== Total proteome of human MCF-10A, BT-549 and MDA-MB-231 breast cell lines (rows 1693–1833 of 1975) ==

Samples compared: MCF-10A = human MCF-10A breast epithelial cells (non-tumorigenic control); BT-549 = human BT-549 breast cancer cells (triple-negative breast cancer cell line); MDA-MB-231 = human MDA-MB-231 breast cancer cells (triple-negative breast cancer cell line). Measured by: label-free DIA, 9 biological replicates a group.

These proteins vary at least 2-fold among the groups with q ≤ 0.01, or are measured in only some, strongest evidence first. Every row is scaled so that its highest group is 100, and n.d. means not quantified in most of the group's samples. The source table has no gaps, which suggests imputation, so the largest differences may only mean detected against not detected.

PACS1 (Phosphofurin acidic cluster sorting protein 1) — MCF-10A = 33, BT-549 = 41, MDA-MB-231 = 100
CHP1 (Calcineurin B homologous protein 1) — MCF-10A = 40, BT-549 = 57, MDA-MB-231 = 100
DFFA (DNA fragmentation factor subunit alpha) — MCF-10A = 42, BT-549 = 100, MDA-MB-231 = 39
NCDN (Neurochondrin) — MCF-10A = 22, BT-549 = 100, MDA-MB-231 = 37
EPB41L2 (Band 4.1-like protein 2) — MCF-10A = 40, BT-549 = 65, MDA-MB-231 = 100
SORT1 (Sortilin) — MCF-10A = 36, BT-549 = 30, MDA-MB-231 = 100
B4GALT1 (Beta-1,4-galactosyltransferase 1) — MCF-10A = 24, BT-549 = 100, MDA-MB-231 = 50
CHLSN (Protein cholesin) — MCF-10A = 46, BT-549 = 100, MDA-MB-231 = 64
H2AC4/H2AC25 (Histone H2A type 1-B/E) — MCF-10A = 100, BT-549 = 47, MDA-MB-231 = 55
VMA21 (Vacuolar ATPase assembly integral membrane protein VMA21) — MCF-10A = 43, BT-549 = 100, MDA-MB-231 = 67
CIAO2B (Cytosolic iron-sulfur assembly component 2B) — MCF-10A = 36, BT-549 = 42, MDA-MB-231 = 100
NAPG (Gamma-soluble NSF attachment protein) — MCF-10A = 42, BT-549 = 89, MDA-MB-231 = 100
USP19 (Ubiquitin carboxyl-terminal hydrolase 19) — MCF-10A = 34, BT-549 = 45, MDA-MB-231 = 100
GPKOW (G-patch domain and KOW motifs-containing protein) — MCF-10A = 43, BT-549 = 77, MDA-MB-231 = 100
CZIB (CXXC motif containing zinc binding protein) — MCF-10A = 32, BT-549 = 55, MDA-MB-231 = 100
SUPT6H (Transcription elongation factor SPT6) — MCF-10A = 11, BT-549 = 60, MDA-MB-231 = 100
RABEP1 (Rab GTPase-binding effector protein 1) — MCF-10A = 100, BT-549 = 80, MDA-MB-231 = 41
THOC1 (THO complex subunit 1) — MCF-10A = 35, BT-549 = 100, MDA-MB-231 = 42
ASPSCR1 (Tether containing UBX domain for GLUT4) — MCF-10A = 100, BT-549 = 32, MDA-MB-231 = 50
NPTN (Neuroplastin) — MCF-10A = 100, BT-549 = 55, MDA-MB-231 = 49
SKIC3 (Superkiller complex protein 3) — MCF-10A = 14, BT-549 = 100, MDA-MB-231 = 10
NCBP3 (Nuclear cap-binding protein subunit 3) — MCF-10A = 42, BT-549 = 80, MDA-MB-231 = 100
CHID1 (Chitinase domain-containing protein 1) — MCF-10A = 100, BT-549 = 72, MDA-MB-231 = 38
KIF2A (Kinesin-like protein KIF2A) — MCF-10A = 38, BT-549 = 100, MDA-MB-231 = 61
AURKA (Aurora kinase A) — MCF-10A = 14, BT-549 = 25, MDA-MB-231 = 100
DHODH (Dihydroorotate dehydrogenase (quinone), mitochondrial) — MCF-10A = 100, BT-549 = 29, MDA-MB-231 = 35
GEMIN4 (Gem-associated protein 4) — MCF-10A = 31, BT-549 = 100, MDA-MB-231 = 77
NOP16 (Nucleolar protein 16) — MCF-10A = 100, BT-549 = 57, MDA-MB-231 = 44
NUP88 (Nuclear pore complex protein Nup88) — MCF-10A = 48, BT-549 = 100, MDA-MB-231 = 67
MRPS6 (Small ribosomal subunit protein bS6m) — MCF-10A = 100, BT-549 = 30, MDA-MB-231 = 20
RBM26 (RNA-binding protein 26) — MCF-10A = 100, BT-549 = 56, MDA-MB-231 = 41
MRPS31 (Small ribosomal subunit protein mS31) — MCF-10A = 100, BT-549 = 47, MDA-MB-231 = 41
RRM2 (Ribonucleoside-diphosphate reductase subunit M2) — MCF-10A = 31, BT-549 = 77, MDA-MB-231 = 100
NACC1 (Nucleus accumbens-associated protein 1) — MCF-10A = 42, BT-549 = 49, MDA-MB-231 = 100
BIN3 (Bridging integrator 3) — MCF-10A = 33, BT-549 = 35, MDA-MB-231 = 100
DDX56 (Probable ATP-dependent RNA helicase DDX56) — MCF-10A = 100, BT-549 = 54, MDA-MB-231 = 41
ALG2 (Alpha-1,3/1,6-mannosyltransferase ALG2) — MCF-10A = 50, BT-549 = 24, MDA-MB-231 = 100
BCL2L1 (Bcl-2-like protein 1) — MCF-10A = 54, BT-549 = 31, MDA-MB-231 = 100
NECAP2 (Adaptin ear-binding coat-associated protein 2) — MCF-10A = 32, BT-549 = 74, MDA-MB-231 = 100
MRPS26 (Small ribosomal subunit protein mS26) — MCF-10A = 100, BT-549 = 43, MDA-MB-231 = 60
THAP12 (52 kDa repressor of the inhibitor of the protein kinase) — MCF-10A = 100, BT-549 = 32, MDA-MB-231 = 25
CEP250 (Centrosome-associated protein CEP250) — MCF-10A = 100, BT-549 = 19, MDA-MB-231 = 40
UBE3C (Ubiquitin-protein ligase E3C) — MCF-10A = 32, BT-549 = 54, MDA-MB-231 = 100
ELOVL1 (Very long chain fatty acid elongase 1) — MCF-10A = 47, BT-549 = 80, MDA-MB-231 = 100
NCAPG (Condensin complex subunit 3) — MCF-10A = 44, BT-549 = 56, MDA-MB-231 = 100
NOC2L (Nucleolar complex protein 2 homolog) — MCF-10A = 100, BT-549 = 61, MDA-MB-231 = 45
IKBKB (Inhibitor of nuclear factor kappa-B kinase subunit beta) — MCF-10A = 38, BT-549 = 100, MDA-MB-231 = 37
PCYT1A (Choline-phosphate cytidylyltransferase A) — MCF-10A = 37, BT-549 = 34, MDA-MB-231 = 100
MED1 (Mediator of RNA polymerase II transcription subunit 1) — MCF-10A = 100, BT-549 = 35, MDA-MB-231 = 20
NFIB (Nuclear factor 1 B-type) — MCF-10A = 54, BT-549 = 18, MDA-MB-231 = 100
MCMBP (Mini-chromosome maintenance complex-binding protein) — MCF-10A = 95, BT-549 = 34, MDA-MB-231 = 100
MDC1 (Mediator of DNA damage checkpoint protein 1) — MCF-10A = 59, BT-549 = 100, MDA-MB-231 = 33
PRPS2 (Ribose-phosphate pyrophosphokinase 2) — MCF-10A = 43, BT-549 = 76, MDA-MB-231 = 100
SIRT5 (NAD-dependent protein deacylase sirtuin-5, mitochondrial) — MCF-10A = 100, BT-549 = 73, MDA-MB-231 = 47
ERCC6L (DNA excision repair protein ERCC-6-like) — MCF-10A = 30, BT-549 = 36, MDA-MB-231 = 100
NF2 (Merlin) — MCF-10A = 56, BT-549 = 100, MDA-MB-231 = 26
WASH6P (WAS protein family homolog 6) — MCF-10A = 52, BT-549 = 100, MDA-MB-231 = 26
MRPS27 (Small ribosomal subunit protein mS27) — MCF-10A = 100, BT-549 = 61, MDA-MB-231 = 49
FECH (Ferrochelatase, mitochondrial) — MCF-10A = 100, BT-549 = 57, MDA-MB-231 = 49
RIOK2 (Serine/threonine-protein kinase RIO2) — MCF-10A = 100, BT-549 = 28, MDA-MB-231 = 82
CBFB (Core-binding factor subunit beta) — MCF-10A = 47, BT-549 = 100, MDA-MB-231 = 72
RNF214 (RING finger protein 214) — MCF-10A = 45, BT-549 = 68, MDA-MB-231 = 100
BACC1 (BPTF-associated chromatin complex component 1) — MCF-10A = 21, BT-549 = 100, MDA-MB-231 = 32
DHX36 (ATP-dependent DNA/RNA helicase DHX36) — MCF-10A = 44, BT-549 = 100, MDA-MB-231 = 40
CD99L2 (CD99 antigen-like protein 2) — MCF-10A = 41, BT-549 = 100, MDA-MB-231 = 48
FNTA (Protein farnesyltransferase/geranylgeranyltransferase type-1 subunit alpha) — MCF-10A = 100, BT-549 = 73, MDA-MB-231 = 48
POLD2 (DNA polymerase delta subunit 2) — MCF-10A = 28, BT-549 = 53, MDA-MB-231 = 100
USP24 (Ubiquitin carboxyl-terminal hydrolase 24) — MCF-10A = 35, BT-549 = 85, MDA-MB-231 = 100
TBC1D4 (TBC1 domain family member 4) — MCF-10A = 38, BT-549 = 93, MDA-MB-231 = 100
DNAJC11 (DnaJ homolog subfamily C member 11) — MCF-10A = 100, BT-549 = 85, MDA-MB-231 = 32
SPG21 (Maspardin) — MCF-10A = 17, BT-549 = 100, MDA-MB-231 = 46
MRPS7 (Small ribosomal subunit protein uS7m) — MCF-10A = 100, BT-549 = 43, MDA-MB-231 = 43
PPIP5K2 (Inositol hexakisphosphate and diphosphoinositol-pentakisphosphate kinase 2) — MCF-10A = 75, BT-549 = 100, MDA-MB-231 = 27
STX8 (Syntaxin-8) — MCF-10A = 28, BT-549 = 96, MDA-MB-231 = 100
RER1 (Protein RER1) — MCF-10A = 53, BT-549 = 100, MDA-MB-231 = 28
OTUD4 (OTU domain-containing protein 4) — MCF-10A = 49, BT-549 = 40, MDA-MB-231 = 100
YKT6 (Synaptobrevin homolog YKT6) — MCF-10A = 38, BT-549 = 100, MDA-MB-231 = 84
EXOC5 (Exocyst complex component 5) — MCF-10A = 98, BT-549 = 20, MDA-MB-231 = 100
ZC3H14 (Zinc finger CCCH domain-containing protein 14) — MCF-10A = 50, BT-549 = 76, MDA-MB-231 = 100
PUS7 (Pseudouridylate synthase 7 homolog) — MCF-10A = 55, BT-549 = 100, MDA-MB-231 = 24
RFC1 (Replication factor C subunit 1) — MCF-10A = 42, BT-549 = 100, MDA-MB-231 = 64
CBLL1 (E3 ubiquitin-protein ligase Hakai) — MCF-10A = 40, BT-549 = 100, MDA-MB-231 = 26
COX20 (Cytochrome c oxidase assembly protein COX20, mitochondrial) — MCF-10A = 94, BT-549 = 100, MDA-MB-231 = 17
IRF2BP2 (Interferon regulatory factor 2-binding protein 2) — MCF-10A = 43, BT-549 = 96, MDA-MB-231 = 100
DCTD (Deoxycytidylate deaminase) — MCF-10A = 60, BT-549 = 27, MDA-MB-231 = 100
DNASE2 (Deoxyribonuclease-2-alpha) — MCF-10A = 100, BT-549 = 36, MDA-MB-231 = 28
WDR5 (WD repeat-containing protein 5) — MCF-10A = 44, BT-549 = 89, MDA-MB-231 = 100
WDR26 (WD repeat-containing protein 26) — MCF-10A = 100, BT-549 = 37, MDA-MB-231 = 50
AGTPBP1 (Cytosolic carboxypeptidase 1) — MCF-10A = 24, BT-549 = 50, MDA-MB-231 = 100
EXOSC3 (Exosome complex component RRP40) — MCF-10A = 37, BT-549 = 100, MDA-MB-231 = 96
ATOX1 (Copper transport protein ATOX1) — MCF-10A = 44, BT-549 = 100, MDA-MB-231 = 78
FN3KRP (Ketosamine-3-kinase) — MCF-10A = 100, BT-549 = 38, MDA-MB-231 = 70
STAU2 (Double-stranded RNA-binding protein Staufen homolog 2) — MCF-10A = 36, BT-549 = 100, MDA-MB-231 = 31
SCFD1 (Sec1 family domain-containing protein 1) — MCF-10A = 55, BT-549 = 48, MDA-MB-231 = 100
MYO9B (Unconventional myosin-IXb) — MCF-10A = 27, BT-549 = 100, MDA-MB-231 = 46
LACTB (Serine beta-lactamase-like protein LACTB, mitochondrial) — MCF-10A = 63, BT-549 = 32, MDA-MB-231 = 100
PPP2R5C (Serine/threonine-protein phosphatase 2A 56 kDa regulatory subunit gamma isoform) — MCF-10A = 17, BT-549 = 49, MDA-MB-231 = 100
MFSD1 (Lysosomal dipeptide transporter MFSD1) — MCF-10A = 31, BT-549 = 100, MDA-MB-231 = 40
ABCF3 (ATP-binding cassette sub-family F member 3) — MCF-10A = 41, BT-549 = 31, MDA-MB-231 = 100
TUT7 (Terminal uridylyltransferase 7) — MCF-10A = 20, BT-549 = 100, MDA-MB-231 = 100
EML4 (Echinoderm microtubule-associated protein-like 4) — MCF-10A = 46, BT-549 = 100, MDA-MB-231 = 70
MRPL44 (Large ribosomal subunit protein mL44) — MCF-10A = 100, BT-549 = 43, MDA-MB-231 = 35
SNRPD1 (Small nuclear ribonucleoprotein Sm D1) — MCF-10A = 100, BT-549 = 46, MDA-MB-231 = 44
CRIM1 (Cysteine-rich motor neuron 1 protein) — MCF-10A = 100, BT-549 = 53, MDA-MB-231 = 16
ABR (Active breakpoint cluster region-related protein) — MCF-10A = 38, BT-549 = 29, MDA-MB-231 = 100
TSPO (Translocator protein) — MCF-10A = 100, BT-549 = 30, MDA-MB-231 = 25
DHPS (Deoxyhypusine synthase) — MCF-10A = 34, BT-549 = 93, MDA-MB-231 = 100
PTBP3 (Polypyrimidine tract-binding protein 3) — MCF-10A = 51, BT-549 = 100, MDA-MB-231 = 43
CSTF1 (Cleavage stimulation factor subunit 1) — MCF-10A = 58, BT-549 = 44, MDA-MB-231 = 100
DENR (Density-regulated protein) — MCF-10A = 69, BT-549 = 41, MDA-MB-231 = 100
GRIPAP1 (GRIP1-associated protein 1) — MCF-10A = 30, BT-549 = 100, MDA-MB-231 = 95
KGD4 (Alpha-ketoglutarate dehydrogenase component 4) — MCF-10A = 100, BT-549 = 49, MDA-MB-231 = 62
IPO8 (Importin-8) — MCF-10A = 41, BT-549 = 100, MDA-MB-231 = 76
NCOA4 (Nuclear receptor coactivator 4) — MCF-10A = 43, BT-549 = 100, MDA-MB-231 = 38
MRPL53 (Large ribosomal subunit protein mL53) — MCF-10A = 100, BT-549 = 32, MDA-MB-231 = 37
NFKB1 (Nuclear factor NF-kappa-B p105 subunit) — MCF-10A = 100, BT-549 = 49, MDA-MB-231 = 41
VPS13C (Intermembrane lipid transfer protein VPS13C) — MCF-10A = 100, BT-549 = 39, MDA-MB-231 = 46
Q6ZSR9 (Uncharacterized protein FLJ45252) — MCF-10A = 36, BT-549 = 61, MDA-MB-231 = 100
RFC5 (Replication factor C subunit 5) — MCF-10A = 39, BT-549 = 79, MDA-MB-231 = 100
B2M (Beta-2-microglobulin) — MCF-10A = 51, BT-549 = 38, MDA-MB-231 = 100
FOXRED1 (FAD-dependent oxidoreductase domain-containing protein 1) — MCF-10A = 100, BT-549 = 29, MDA-MB-231 = 61
TBL3 (Transducin beta-like protein 3) — MCF-10A = 100, BT-549 = 45, MDA-MB-231 = 56
SCYL1 (N-terminal kinase-like protein) — MCF-10A = 38, BT-549 = 45, MDA-MB-231 = 100
CST3 (Cystatin-C) — MCF-10A = 100, BT-549 = 41, MDA-MB-231 = 96
P3H2 (Prolyl 3-hydroxylase 2) — MCF-10A = 33, BT-549 = 100, MDA-MB-231 = 43
CLIP1 (CAP-Gly domain-containing linker protein 1) — MCF-10A = 43, BT-549 = 90, MDA-MB-231 = 100
MAP3K20 (Mitogen-activated protein kinase kinase kinase 20) — MCF-10A = 100, BT-549 = 68, MDA-MB-231 = 22
TRAFD1 (TRAF-type zinc finger domain-containing protein 1) — MCF-10A = 54, BT-549 = 100, MDA-MB-231 = 38
PPP1CC (Serine/threonine-protein phosphatase PP1-gamma catalytic subunit) — MCF-10A = 37, BT-549 = 58, MDA-MB-231 = 100
RAB34 (Ras-related protein Rab-34) — MCF-10A = 46, BT-549 = 77, MDA-MB-231 = 100
BABAM2 (BRISC and BRCA1-A complex member 2) — MCF-10A = 88, BT-549 = 100, MDA-MB-231 = 46
BICD2 (Protein bicaudal D homolog 2) — MCF-10A = 41, BT-549 = 72, MDA-MB-231 = 100
ARHGEF10 (Rho guanine nucleotide exchange factor 10) — MCF-10A = 29, BT-549 = 100, MDA-MB-231 = 30
AATF (Protein AATF) — MCF-10A = 100, BT-549 = 47, MDA-MB-231 = 60
SCO1 (Protein SCO1 homolog, mitochondrial) — MCF-10A = 100, BT-549 = 81, MDA-MB-231 = 35
AKAP8L (A-kinase anchor protein 8-like) — MCF-10A = 37, BT-549 = 92, MDA-MB-231 = 100
MPG (DNA-3-methyladenine glycosylase) — MCF-10A = 31, BT-549 = 99, MDA-MB-231 = 100
PPM1F (Protein phosphatase 1F) — MCF-10A = 80, BT-549 = 39, MDA-MB-231 = 100
TMEM245 (Transmembrane protein 245) — MCF-10A = 51, BT-549 = 46, MDA-MB-231 = 100
RASAL2 (Ras GTPase-activating protein nGAP) — MCF-10A = 42, BT-549 = 23, MDA-MB-231 = 100
NDUFAF3 (NADH dehydrogenase [ubiquinone] 1 alpha subcomplex assembly factor 3) — MCF-10A = 100, BT-549 = 55, MDA-MB-231 = 47